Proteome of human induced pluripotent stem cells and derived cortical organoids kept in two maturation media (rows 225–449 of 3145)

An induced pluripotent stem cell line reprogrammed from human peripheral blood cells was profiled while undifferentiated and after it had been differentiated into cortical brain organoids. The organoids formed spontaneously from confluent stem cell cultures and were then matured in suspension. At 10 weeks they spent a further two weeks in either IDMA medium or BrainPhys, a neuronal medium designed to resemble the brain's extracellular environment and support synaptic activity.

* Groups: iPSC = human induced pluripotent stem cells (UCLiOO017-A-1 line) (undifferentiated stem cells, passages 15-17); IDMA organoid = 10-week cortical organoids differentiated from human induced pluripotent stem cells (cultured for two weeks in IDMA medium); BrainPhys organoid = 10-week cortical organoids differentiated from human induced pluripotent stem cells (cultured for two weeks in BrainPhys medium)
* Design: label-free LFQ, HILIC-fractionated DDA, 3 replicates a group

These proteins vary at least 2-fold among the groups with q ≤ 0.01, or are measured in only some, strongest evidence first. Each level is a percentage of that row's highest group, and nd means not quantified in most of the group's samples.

* PRRC2A, Protein PRRC2A [iPSC = 100, IDMA organoid = 27, BrainPhys organoid = 4]
* ACY1, Aminoacylase-1 [iPSC = 100, IDMA organoid = nd, BrainPhys organoid = 4]
* IQGAP2, Ras GTPase-activating-like protein IQGAP2 [iPSC = 100, IDMA organoid = 63, BrainPhys organoid = 4]
* CTSB, Cathepsin B [iPSC = 3, IDMA organoid = 27, BrainPhys organoid = 100]
* DDX27, Probable ATP-dependent RNA helicase DDX27 [iPSC = 100, IDMA organoid = 5, BrainPhys organoid = 4]
* PCK2, Phosphoenolpyruvate carboxykinase [GTP], mitochondrial [iPSC = 100, IDMA organoid = 4, BrainPhys organoid = 7]
* POLR1C, DNA-directed RNA polymerases I and III subunit RPAC1 [iPSC = 100, IDMA organoid = 6, BrainPhys organoid = 5]
* HP1BP3, Heterochromatin protein 1-binding protein 3 [iPSC = 6, IDMA organoid = 100, BrainPhys organoid = 54]
* POLR3A, DNA-directed RNA polymerase III subunit RPC1 [iPSC = 100, IDMA organoid = 7, BrainPhys organoid = 3]
* SLC25A22, Mitochondrial glutamate carrier 1 [iPSC = 7, IDMA organoid = 76, BrainPhys organoid = 100]
* ARID1A, AT-rich interactive domain-containing protein 1A [iPSC = 100, IDMA organoid = 32, BrainPhys organoid = 4]
* PPP3CB, Serine/threonine-protein phosphatase 2B catalytic subunit beta isoform [iPSC = 6, IDMA organoid = 100, BrainPhys organoid = 84]
* TBC1D4, TBC1 domain family member 4 [iPSC = 100, IDMA organoid = 4, BrainPhys organoid = nd]
* DNTTIP2, Deoxynucleotidyltransferase terminal-interacting protein 2 [iPSC = 100, IDMA organoid = 5, BrainPhys organoid = nd]
* EPB41L2, Band 4.1-like protein 2 [iPSC = 100, IDMA organoid = 9, BrainPhys organoid = 6]
* EPPK1, Epiplakin [iPSC = 100, IDMA organoid = 3, BrainPhys organoid = 3]
* DNMT1, DNA (cytosine-5)-methyltransferase 1 [iPSC = 100, IDMA organoid = 8, BrainPhys organoid = 7]
* DSN1, Kinetochore-associated protein DSN1 homolog [iPSC = 100, IDMA organoid = 4, BrainPhys organoid = nd]
* PPFIBP1, Liprin-beta-1 [iPSC = 100, IDMA organoid = 9, BrainPhys organoid = 5]
* SEPTIN11, Septin-11 [iPSC = 8, IDMA organoid = 92, BrainPhys organoid = 100]
* ZNF532, Zinc finger protein 532 [iPSC = 100, IDMA organoid = 18, BrainPhys organoid = 6]
* WDR12, Ribosome biogenesis protein WDR12 [iPSC = 100, IDMA organoid = 14, BrainPhys organoid = 5]
* TBC1D24, TBC1 domain family member 24 [iPSC = 6, IDMA organoid = 72, BrainPhys organoid = 100]
* L1CAM, Neural cell adhesion molecule L1 [iPSC = 7, IDMA organoid = 95, BrainPhys organoid = 100]
* KCTD12, BTB/POZ domain-containing protein KCTD12 [iPSC = 4, IDMA organoid = 100, BrainPhys organoid = 70]
* PACS1, Phosphofurin acidic cluster sorting protein 1 [iPSC = 7, IDMA organoid = 100, BrainPhys organoid = 64]
* UHRF2, E3 ubiquitin-protein ligase UHRF2 [iPSC = 100, IDMA organoid = 5, BrainPhys organoid = 11]
* FUBP3, Far upstream element-binding protein 3 [iPSC = 100, IDMA organoid = 14, BrainPhys organoid = 6]
* RUFY2, RUN and FYVE domain-containing protein 2 [iPSC = 6, IDMA organoid = 100, BrainPhys organoid = 66]
* OLFM1, Noelin [iPSC = 2, IDMA organoid = 37, BrainPhys organoid = 100]
* GREM2, Gremlin-2 [iPSC = nd, IDMA organoid = 3, BrainPhys organoid = 100]
* SBF1, Myotubularin-related protein 5 [iPSC = 7, IDMA organoid = 100, BrainPhys organoid = 84]
* NIFK, MKI67 FHA domain-interacting nucleolar phosphoprotein [iPSC = 100, IDMA organoid = 11, BrainPhys organoid = 6]
* CDK1, Cyclin-dependent kinase 1 [iPSC = 100, IDMA organoid = 6, BrainPhys organoid = 8]
* GPATCH8, G patch domain-containing protein 8 [iPSC = 100, IDMA organoid = 4, BrainPhys organoid = nd]
* UBE2S, Ubiquitin-conjugating enzyme E2 S [iPSC = 100, IDMA organoid = 4, BrainPhys organoid = nd]
* SYN2, Synapsin-2 [iPSC = 3, IDMA organoid = 100, BrainPhys organoid = 41]
* CAMK4, Calcium/calmodulin-dependent protein kinase type IV [iPSC = 2, IDMA organoid = 77, BrainPhys organoid = 100]
* UBE2G1, Ubiquitin-conjugating enzyme E2 G1 [iPSC = 100, IDMA organoid = 14, BrainPhys organoid = 4]
* MCM5, DNA replication licensing factor MCM5 [iPSC = 100, IDMA organoid = 3, BrainPhys organoid = 5]
* KRT19, Keratin, type I cytoskeletal 19 [iPSC = 100, IDMA organoid = 4, BrainPhys organoid = 4]
* TMED7/TICAM2, Transmembrane emp24 domain-containing protein 7 [iPSC = 7, IDMA organoid = 68, BrainPhys organoid = 100]
* GGA2, ADP-ribosylation factor-binding protein GGA2 [iPSC = 100, IDMA organoid = 6, BrainPhys organoid = 3]
* EIF2AK4, eIF-2-alpha kinase GCN2 [iPSC = 100, IDMA organoid = 4, BrainPhys organoid = 3]
* TGFBRAP1, Transforming growth factor-beta receptor-associated protein 1 [iPSC = 6, IDMA organoid = 100, BrainPhys organoid = 70]
* FNBP4, Formin-binding protein 4 [iPSC = 100, IDMA organoid = 6, BrainPhys organoid = nd]
* UTP6, U3 small nucleolar RNA-associated protein 6 homolog [iPSC = 100, IDMA organoid = 3, BrainPhys organoid = 3]
* NELL2, Protein kinase C-binding protein NELL2 [iPSC = 2, IDMA organoid = 100, BrainPhys organoid = 95]
* CHCHD6, MICOS complex subunit MIC25 [iPSC = 5, IDMA organoid = 100, BrainPhys organoid = 72]
* ENO2, Gamma-enolase [iPSC = 7, IDMA organoid = 95, BrainPhys organoid = 100]
* HTRA1, Serine protease HTRA1 [iPSC = 2, IDMA organoid = 100, BrainPhys organoid = 92]
* PDK1, [Pyruvate dehydrogenase (acetyl-transferring)] kinase isozyme 1, mitochondrial [iPSC = 5, IDMA organoid = 100, BrainPhys organoid = 45]
* GNAI2, Guanine nucleotide-binding protein G(i) subunit alpha-2 [iPSC = 9, IDMA organoid = 67, BrainPhys organoid = 100]
* ABR, Active breakpoint cluster region-related protein [iPSC = 5, IDMA organoid = 100, BrainPhys organoid = 57]
* MYBBP1A, Myb-binding protein 1A [iPSC = 100, IDMA organoid = 6, BrainPhys organoid = 3]
* PTK7, Inactive tyrosine-protein kinase 7 [iPSC = 100, IDMA organoid = 17, BrainPhys organoid = 3]
* GATAD2A, Transcriptional repressor p66-alpha [iPSC = 100, IDMA organoid = 7, BrainPhys organoid = nd]
* MCM2, DNA replication licensing factor MCM2 [iPSC = 100, IDMA organoid = 5, BrainPhys organoid = 5]
* SEPHS1, Selenide, water dikinase 1 [iPSC = 100, IDMA organoid = 12, BrainPhys organoid = 6]
* BRD8, Bromodomain-containing protein 8 [iPSC = 100, IDMA organoid = 5, BrainPhys organoid = nd]
* KDM3B, Lysine-specific demethylase 3B [iPSC = 100, IDMA organoid = 13, BrainPhys organoid = 7]
* CEMIP2, Cell surface hyaluronidase CEMIP2 [iPSC = 100, IDMA organoid = 3, BrainPhys organoid = nd]
* PCM1, Pericentriolar material 1 protein [iPSC = 100, IDMA organoid = 11, BrainPhys organoid = 4]
* NCOR2, Nuclear receptor corepressor 2 [iPSC = 100, IDMA organoid = 2, BrainPhys organoid = nd]
* MADD, MAP kinase-activating death domain protein [iPSC = 9, IDMA organoid = 84, BrainPhys organoid = 100]
* METTL3, N(6)-adenosine-methyltransferase catalytic subunit METTL3 [iPSC = 100, IDMA organoid = 15, BrainPhys organoid = 3]
* GBA1, Lysosomal acid glucosylceramidase [iPSC = 7, IDMA organoid = 94, BrainPhys organoid = 100]
* SPATS2L, SPATS2-like protein [iPSC = 100, IDMA organoid = 4, BrainPhys organoid = nd]
* PRKACB, cAMP-dependent protein kinase catalytic subunit beta [iPSC = 7, IDMA organoid = 96, BrainPhys organoid = 100]
* HAUS6, HAUS augmin-like complex subunit 6 [iPSC = 100, IDMA organoid = 4, BrainPhys organoid = nd]
* MYL6, Myosin light polypeptide 6 [iPSC = 100, IDMA organoid = 8, BrainPhys organoid = 6]
* FHL1, Four and a half LIM domains protein 1 [iPSC = 7, IDMA organoid = 100, BrainPhys organoid = 52]
* ARHGEF40, Rho guanine nucleotide exchange factor 40 [iPSC = 100, IDMA organoid = 6, BrainPhys organoid = nd]
* CBS, Cystathionine beta-synthase [iPSC = 100, IDMA organoid = 6, BrainPhys organoid = 34]
* PRR12, Proline-rich protein 12 [iPSC = 100, IDMA organoid = 7, BrainPhys organoid = nd]
* FLNA, Filamin-A [iPSC = 100, IDMA organoid = 8, BrainPhys organoid = 6]
* PXN, Paxillin [iPSC = 100, IDMA organoid = 7, BrainPhys organoid = 2]
* EPB41L3, Band 4.1-like protein 3 [iPSC = 8, IDMA organoid = 100, BrainPhys organoid = 95]
* HSDL1, Inactive hydroxysteroid dehydrogenase-like protein 1 [iPSC = 6, IDMA organoid = 100, BrainPhys organoid = 78]
* SCAI, Protein SCAI [iPSC = 7, IDMA organoid = 85, BrainPhys organoid = 100]
* GRIP1, Glutamate receptor-interacting protein 1 [iPSC = 3, IDMA organoid = 100, BrainPhys organoid = 97]
* NSF, Vesicle-fusing ATPase [iPSC = 10, IDMA organoid = 71, BrainPhys organoid = 100]
* ARID1B, AT-rich interactive domain-containing protein 1B [iPSC = 100, IDMA organoid = 46, BrainPhys organoid = 8]
* IDH2, Isocitrate dehydrogenase [NADP], mitochondrial [iPSC = 9, IDMA organoid = 81, BrainPhys organoid = 100]
* MCM6, DNA replication licensing factor MCM6 [iPSC = 100, IDMA organoid = 4, BrainPhys organoid = 4]
* ITGA6, Integrin alpha-6 [iPSC = 100, IDMA organoid = 6, BrainPhys organoid = 13]
* BOP1, Ribosome biogenesis protein BOP1 [iPSC = 100, IDMA organoid = 8, BrainPhys organoid = 5]
* PRRC2C, Protein PRRC2C [iPSC = 100, IDMA organoid = 11, BrainPhys organoid = 3]
* AKAP8, A-kinase anchor protein 8 [iPSC = 100, IDMA organoid = 5, BrainPhys organoid = nd]
* RBM10, RNA-binding protein 10 [iPSC = 100, IDMA organoid = 41, BrainPhys organoid = 6]
* PLCL2, Inactive phospholipase C-like protein 2 [iPSC = 3, IDMA organoid = 65, BrainPhys organoid = 100]
* UTP18, U3 small nucleolar RNA-associated protein 18 homolog [iPSC = 100, IDMA organoid = 8, BrainPhys organoid = 6]
* TLN1, Talin-1 [iPSC = 100, IDMA organoid = 12, BrainPhys organoid = 8]
* SRRM2, Serine/arginine repetitive matrix protein 2 [iPSC = 100, IDMA organoid = 27, BrainPhys organoid = 7]
* CDCA7L, Cell division cycle-associated 7-like protein [iPSC = 100, IDMA organoid = 5, BrainPhys organoid = 6]
* RHOT1, Mitochondrial Rho GTPase 1 [iPSC = 8, IDMA organoid = 58, BrainPhys organoid = 100]
* STX12, Syntaxin-12 [iPSC = 8, IDMA organoid = 100, BrainPhys organoid = 65]
* GNA11, Guanine nucleotide-binding protein subunit alpha-11 [iPSC = 9, IDMA organoid = 100, BrainPhys organoid = 78]
* GABRA3, Gamma-aminobutyric acid receptor subunit alpha-3 [iPSC = 6, IDMA organoid = 100, BrainPhys organoid = 31]
* POLR1B, DNA-directed RNA polymerase I subunit RPA2 [iPSC = 100, IDMA organoid = 4, BrainPhys organoid = 3]
* MYO1C, Unconventional myosin-Ic [iPSC = 100, IDMA organoid = 6, BrainPhys organoid = 15]
* NCS1, Neuronal calcium sensor 1 [iPSC = 8, IDMA organoid = 100, BrainPhys organoid = 63]
* NT5DC3, 5'-nucleotidase domain-containing protein 3 [iPSC = 5, IDMA organoid = 36, BrainPhys organoid = 100]
* ORC2, Origin recognition complex subunit 2 [iPSC = 100, IDMA organoid = 4, BrainPhys organoid = nd]
* CXADR, Coxsackievirus and adenovirus receptor [iPSC = 9, IDMA organoid = 63, BrainPhys organoid = 100]
* TNKS1BP1, 182 kDa tankyrase-1-binding protein [iPSC = 100, IDMA organoid = 14, BrainPhys organoid = 4]
* WAPL, Wings apart-like protein homolog [iPSC = 100, IDMA organoid = 4, BrainPhys organoid = 7]
* AKT1, RAC-alpha serine/threonine-protein kinase [iPSC = 5, IDMA organoid = 100, BrainPhys organoid = 93]
* RNASEH2B, Ribonuclease H2 subunit B [iPSC = 100, IDMA organoid = 12, BrainPhys organoid = 6]
* HLTF, Helicase-like transcription factor [iPSC = 100, IDMA organoid = 2, BrainPhys organoid = nd]
* SUPT6H, Transcription elongation factor SPT6 [iPSC = 100, IDMA organoid = 24, BrainPhys organoid = 3]
* ZCCHC8, Zinc finger CCHC domain-containing protein 8 [iPSC = 100, IDMA organoid = 7, BrainPhys organoid = nd]
* SBNO1, Protein strawberry notch homolog 1 [iPSC = 100, IDMA organoid = 6, BrainPhys organoid = nd]
* PHACTR4, Phosphatase and actin regulator 4 [iPSC = 100, IDMA organoid = 6, BrainPhys organoid = nd]
* ADGRL1, Adhesion G protein-coupled receptor L1 [iPSC = 3, IDMA organoid = 100, BrainPhys organoid = 44]
* KLHL22, Kelch-like protein 22 [iPSC = 6, IDMA organoid = 80, BrainPhys organoid = 100]
* ZC3H18, Zinc finger CCCH domain-containing protein 18 [iPSC = 100, IDMA organoid = 26, BrainPhys organoid = 7]
* GSK3B, Glycogen synthase kinase-3 beta [iPSC = 7, IDMA organoid = 81, BrainPhys organoid = 100]
* NDUFA11, NADH dehydrogenase [ubiquinone] 1 alpha subcomplex subunit 11 [iPSC = 6, IDMA organoid = 56, BrainPhys organoid = 100]
* ENDOD1, Endonuclease domain-containing 1 protein [iPSC = 6, IDMA organoid = 95, BrainPhys organoid = 100]
* EHMT1, Histone-lysine N-methyltransferase EHMT1 [iPSC = 100, IDMA organoid = 17, BrainPhys organoid = 7]
* TMEM132A, Transmembrane protein 132A [iPSC = 4, IDMA organoid = 100, BrainPhys organoid = 53]
* CRYM, Ketimine reductase mu-crystallin [iPSC = 6, IDMA organoid = 95, BrainPhys organoid = 100]
* PARN, Poly(A)-specific ribonuclease PARN [iPSC = 100, IDMA organoid = 5, BrainPhys organoid = 3]
* MCM7, DNA replication licensing factor MCM7 [iPSC = 100, IDMA organoid = 6, BrainPhys organoid = 8]
* UTP15, U3 small nucleolar RNA-associated protein 15 homolog [iPSC = 100, IDMA organoid = 8, BrainPhys organoid = 8]
* RRP1, Ribosomal RNA processing protein 1 homolog A [iPSC = 100, IDMA organoid = 10, BrainPhys organoid = 8]
* WDR33, pre-mRNA 3' end processing protein WDR33 [iPSC = 100, IDMA organoid = 21, BrainPhys organoid = 5]
* BRIX1, Ribosome biogenesis protein BRX1 homolog [iPSC = 100, IDMA organoid = 8, BrainPhys organoid = 10]
* ALDH2, Aldehyde dehydrogenase, mitochondrial [iPSC = 9, IDMA organoid = 37, BrainPhys organoid = 100]
* OPTN, Optineurin [iPSC = 6, IDMA organoid = 100, BrainPhys organoid = 52]
* INPP4A, Inositol polyphosphate-4-phosphatase type I A [iPSC = 7, IDMA organoid = 92, BrainPhys organoid = 100]
* BCAM, Basal cell adhesion molecule [iPSC = 100, IDMA organoid = 5, BrainPhys organoid = nd]
* PPP6R2, Serine/threonine-protein phosphatase 6 regulatory subunit 2 [iPSC = 9, IDMA organoid = 100, BrainPhys organoid = 90]
* RBM17, Splicing factor 45 [iPSC = 100, IDMA organoid = 18, BrainPhys organoid = 8]
* BRD7, Bromodomain-containing protein 7 [iPSC = 100, IDMA organoid = 6, BrainPhys organoid = nd]
* DDX24, ATP-dependent RNA helicase DDX24 [iPSC = 100, IDMA organoid = 13, BrainPhys organoid = 9]
* ACTC1, Actin, alpha cardiac muscle 1 [iPSC = 63, IDMA organoid = 5, BrainPhys organoid = 100]
* CTSC, Dipeptidyl peptidase 1 [iPSC = 100, IDMA organoid = 5, BrainPhys organoid = 6]
* CNKSR2, Connector enhancer of kinase suppressor of ras 2 [iPSC = 4, IDMA organoid = 100, BrainPhys organoid = 99]
* ARID2, AT-rich interactive domain-containing protein 2 [iPSC = 100, IDMA organoid = 6, BrainPhys organoid = 4]
* RTN4, Reticulon-4 [iPSC = 9, IDMA organoid = 100, BrainPhys organoid = 60]
* AKAP9, A-kinase anchor protein 9 [iPSC = 56, IDMA organoid = 100, BrainPhys organoid = 7]
* SRGAP2, SLIT-ROBO Rho GTPase-activating protein 2 [iPSC = 11, IDMA organoid = 100, BrainPhys organoid = 78]
* TYMS, Thymidylate synthase [iPSC = 100, IDMA organoid = 4, BrainPhys organoid = nd]
* HPCAL1, Hippocalcin-like protein 1 [iPSC = 8, IDMA organoid = 100, BrainPhys organoid = 33]
* PDCL3, Phosducin-like protein 3 [iPSC = 100, IDMA organoid = 21, BrainPhys organoid = 8]
* SART1, U4/U6.U5 tri-snRNP-associated protein 1 [iPSC = 100, IDMA organoid = 42, BrainPhys organoid = 6]
* SEPTIN6, Septin-6 [iPSC = 8, IDMA organoid = 52, BrainPhys organoid = 100]
* QPRT, Nicotinate-nucleotide pyrophosphorylase [carboxylating] [iPSC = 100, IDMA organoid = 7, BrainPhys organoid = 24]
* ZC2HC1A, Zinc finger C2HC domain-containing protein 1A [iPSC = 7, IDMA organoid = 100, BrainPhys organoid = 36]
* PHAX, Phosphorylated adapter RNA export protein [iPSC = 100, IDMA organoid = 35, BrainPhys organoid = 6]
* ARHGAP21, Rho GTPase-activating protein 21 [iPSC = 9, IDMA organoid = 100, BrainPhys organoid = 46]
* DPYSL2, Dihydropyrimidinase-related protein 2 [iPSC = 11, IDMA organoid = 100, BrainPhys organoid = 95]
* NEDD1, Protein NEDD1 [iPSC = 100, IDMA organoid = 4, BrainPhys organoid = nd]
* WASF1, Actin-binding protein WASF1 [iPSC = 7, IDMA organoid = 100, BrainPhys organoid = 55]
* RAD54L2, Helicase ARIP4 [iPSC = 100, IDMA organoid = 6, BrainPhys organoid = nd]
* ESF1, ESF1 homolog [iPSC = 100, IDMA organoid = 4, BrainPhys organoid = nd]
* HACL1, 2-hydroxyacyl-CoA lyase 1 [iPSC = 100, IDMA organoid = 7, BrainPhys organoid = nd]
* TRIP11, Thyroid receptor-interacting protein 11 [iPSC = 100, IDMA organoid = 12, BrainPhys organoid = 5]
* AP2A2, AP-2 complex subunit alpha-2 [iPSC = 10, IDMA organoid = 100, BrainPhys organoid = 96]
* GPC2, Glypican-2 [iPSC = 4, IDMA organoid = 74, BrainPhys organoid = 100]
* HSDL2, Hydroxysteroid dehydrogenase-like protein 2 [iPSC = 10, IDMA organoid = 64, BrainPhys organoid = 100]
* MDC1, Mediator of DNA damage checkpoint protein 1 [iPSC = 100, IDMA organoid = 9, BrainPhys organoid = nd]
* ANKZF1, tRNA endonuclease ANKZF1 [iPSC = 100, IDMA organoid = 6, BrainPhys organoid = nd]
* MAP1A, Microtubule-associated protein 1A [iPSC = 3, IDMA organoid = 100, BrainPhys organoid = 67]
* AK1, Adenylate kinase isoenzyme 1 [iPSC = 9, IDMA organoid = 96, BrainPhys organoid = 100]
* RAB6B, Ras-related protein Rab-6B [iPSC = 4, IDMA organoid = 100, BrainPhys organoid = 86]
* TENM1, Teneurin-1 [iPSC = nd, IDMA organoid = 100, BrainPhys organoid = 8]
* RAVER1, Ribonucleoprotein PTB-binding 1 [iPSC = 100, IDMA organoid = 8, BrainPhys organoid = nd]
* HDAC6, Protein deacetylase HDAC6 [iPSC = 9, IDMA organoid = 95, BrainPhys organoid = 100]
* PPP1R10, Serine/threonine-protein phosphatase 1 regulatory subunit 10 [iPSC = 100, IDMA organoid = 57, BrainPhys organoid = 7]
* SEC24D, Protein transport protein Sec24D [iPSC = 100, IDMA organoid = 9, BrainPhys organoid = nd]
* PCNP, PEST proteolytic signal-containing nuclear protein [iPSC = 100, IDMA organoid = 22, BrainPhys organoid = 6]
* JPT2, Jupiter microtubule associated homolog 2 [iPSC = 100, IDMA organoid = 20, BrainPhys organoid = 7]
* POLR3B, DNA-directed RNA polymerase III subunit RPC2 [iPSC = 100, IDMA organoid = 13, BrainPhys organoid = 6]
* GPKOW, G-patch domain and KOW motifs-containing protein [iPSC = 100, IDMA organoid = 7, BrainPhys organoid = nd]
* C8orf82, UPF0598 protein C8orf82 [iPSC = 8, IDMA organoid = 80, BrainPhys organoid = 100]
* CAP2, Adenylyl cyclase-associated protein 2 [iPSC = 9, IDMA organoid = 100, BrainPhys organoid = 99]
* DDX42, ATP-dependent RNA helicase DDX42 [iPSC = 100, IDMA organoid = 32, BrainPhys organoid = 9]
* ZMYM2, Zinc finger MYM-type protein 2 [iPSC = 100, IDMA organoid = 20, BrainPhys organoid = 7]
* PALS1, Protein PALS1 [iPSC = 100, IDMA organoid = 9, BrainPhys organoid = 6]
* ARL8A, ADP-ribosylation factor-like protein 8A [iPSC = 5, IDMA organoid = 100, BrainPhys organoid = 38]
* RNASEH2A, Ribonuclease H2 subunit A [iPSC = 100, IDMA organoid = 11, BrainPhys organoid = 9]
* VPS4B, Vacuolar protein sorting-associated protein 4B [iPSC = 100, IDMA organoid = 20, BrainPhys organoid = 8]
* CDC27, Cell division cycle protein 27 homolog [iPSC = 100, IDMA organoid = 6, BrainPhys organoid = 6]
* DDX52, Probable ATP-dependent RNA helicase DDX52 [iPSC = 100, IDMA organoid = 5, BrainPhys organoid = nd]
* RHPN2, Rhophilin-2 [iPSC = 100, IDMA organoid = nd, BrainPhys organoid = 5]
* RAB14, Ras-related protein Rab-14 [iPSC = 10, IDMA organoid = 70, BrainPhys organoid = 100]
* KIF3B, Kinesin-like protein KIF3B [iPSC = 10, IDMA organoid = 100, BrainPhys organoid = 68]
* TPR, Nucleoprotein TPR [iPSC = 100, IDMA organoid = 32, BrainPhys organoid = 9]
* TRIM2, Tripartite motif-containing protein 2 [iPSC = 9, IDMA organoid = 98, BrainPhys organoid = 100]
* MAD2L1, Mitotic spindle assembly checkpoint protein MAD2A [iPSC = 100, IDMA organoid = 22, BrainPhys organoid = 7]
* TRMT1L, tRNA (guanine(27)-N(2))-dimethyltransferase [iPSC = 100, IDMA organoid = 9, BrainPhys organoid = 5]
* GPM6B, Neuronal membrane glycoprotein M6-b [iPSC = 9, IDMA organoid = 100, BrainPhys organoid = 100]
* GK/GK3, Glycerol kinase [iPSC = 8, IDMA organoid = 69, BrainPhys organoid = 100]
* PIK3C2A, Phosphatidylinositol 4-phosphate 3-kinase C2 domain-containing subunit alpha [iPSC = 100, IDMA organoid = 4, BrainPhys organoid = nd]
* SCARB2, Lysosome membrane protein 2 [iPSC = 7, IDMA organoid = 100, BrainPhys organoid = 95]
* NCL, Nucleolin [iPSC = 100, IDMA organoid = 29, BrainPhys organoid = 11]
* NEK9, Serine/threonine-protein kinase Nek9 [iPSC = 100, IDMA organoid = 6, BrainPhys organoid = nd]
* ROCK1, Rho-associated protein kinase 1 [iPSC = 100, IDMA organoid = 4, BrainPhys organoid = 8]
* ADARB1, Double-stranded RNA-specific editase 1 [iPSC = 4, IDMA organoid = 31, BrainPhys organoid = 100]
* NAT10, RNA cytidine acetyltransferase [iPSC = 100, IDMA organoid = 36, BrainPhys organoid = 6]
* POLD2, DNA polymerase delta subunit 2 [iPSC = 100, IDMA organoid = 11, BrainPhys organoid = 9]
* CDK2, Cyclin-dependent kinase 2 [iPSC = 100, IDMA organoid = 6, BrainPhys organoid = nd]
* MYO9B, Unconventional myosin-IXb [iPSC = 100, IDMA organoid = 6, BrainPhys organoid = 6]
* NUFIP2, FMR1-interacting protein NUFIP2 [iPSC = 100, IDMA organoid = 14, BrainPhys organoid = 5]
* RSF1, Remodeling and spacing factor 1 [iPSC = 100, IDMA organoid = 33, BrainPhys organoid = 8]
* WDR74, WD repeat-containing protein 74 [iPSC = 100, IDMA organoid = 6, BrainPhys organoid = nd]
* EIF4B, Eukaryotic translation initiation factor 4B [iPSC = 100, IDMA organoid = 21, BrainPhys organoid = 8]
* PUS1, Pseudouridylate synthase 1 homolog [iPSC = 100, IDMA organoid = 8, BrainPhys organoid = 12]
* SERBP1, SERPINE1 mRNA-binding protein 1 [iPSC = 100, IDMA organoid = 27, BrainPhys organoid = 9]
* MTREX, Exosome RNA helicase MTR4 [iPSC = 100, IDMA organoid = 21, BrainPhys organoid = 9]
* RUSF1, RUS family member 1 [iPSC = 7, IDMA organoid = 70, BrainPhys organoid = 100]
* RAB35, Ras-related protein Rab-35 [iPSC = 11, IDMA organoid = 76, BrainPhys organoid = 100]
* HIP1R, Huntingtin-interacting protein 1-related protein [iPSC = 10, IDMA organoid = 100, BrainPhys organoid = 94]
* AKAP12, A-kinase anchor protein 12 [iPSC = 100, IDMA organoid = 24, BrainPhys organoid = 8]
* PALD1, Paladin [iPSC = 100, IDMA organoid = 4, BrainPhys organoid = 6]
* RTN4R, Reticulon-4 receptor [iPSC = 7, IDMA organoid = 100, BrainPhys organoid = nd]
* SPECC1, Cytospin-B [iPSC = 100, IDMA organoid = 3, BrainPhys organoid = nd]
* ELAVL2, ELAV-like protein 2 [iPSC = 11, IDMA organoid = 87, BrainPhys organoid = 100]
* PRIM1, DNA primase small subunit [iPSC = 100, IDMA organoid = 5, BrainPhys organoid = nd]
* CDC40, Pre-mRNA-processing factor 17 [iPSC = 100, IDMA organoid = 21, BrainPhys organoid = 9]
* PLXNA1, Plexin-A1 [iPSC = 12, IDMA organoid = 100, BrainPhys organoid = 59]
* RAB12, Ras-related protein Rab-12 [iPSC = 7, IDMA organoid = 63, BrainPhys organoid = 100]